# Serum metabolites of diabetic and healthy pet dogs, fasted and fed (reversed-phase LC-MS, negative mode)

Pet dogs with spontaneous diabetes mellitus and healthy dogs, breed-matched where possible, were sampled after fasting or after feeding, and their serum was profiled. Diabetes in dogs is usually insulin-deficient and resembles human type 1 diabetes, and the affected dogs may have been treated with insulin or other drugs.

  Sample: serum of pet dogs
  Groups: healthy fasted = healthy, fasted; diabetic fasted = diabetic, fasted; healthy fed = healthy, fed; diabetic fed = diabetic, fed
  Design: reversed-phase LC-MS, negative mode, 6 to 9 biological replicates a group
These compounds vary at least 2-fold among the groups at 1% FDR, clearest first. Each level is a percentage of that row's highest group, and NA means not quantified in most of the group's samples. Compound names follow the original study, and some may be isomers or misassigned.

| metabolite | healthy fasted | diabetic fasted | healthy fed | diabetic fed |
| --- | --- | --- | --- | --- |
| Disaccharide | 13 | 100 | 12 | 68 |
| Shikimic acid | 20 | 11 | 95 | 100 |
| UMP | 62 | 14 | 100 | 47 |
| Phosphocholine | 57 | 95 | 49 | 100 |
| 2-Hydroxyisobutyric acid | 29 | 100 | 26 | 43 |
| Threonine or Homoserine | 99 | 27 | 100 | 43 |
| Glutamic acid | 38 | 66 | 51 | 100 |
| Valine | 42 | 93 | 57 | 100 |
| Arachidonic acid | 44 | 54 | 39 | 100 |
| Glyceric acid | 44 | 100 | 57 | 73 |

A disaccharide is several-fold higher in diabetic dogs, in keeping with high blood sugar. UMP is lower in diabetic dogs in both feeding states. Nucleotides in serum can partly come from blood cells during clotting, so sample handling may contribute. Threonine or homoserine is also lower in diabetic dogs.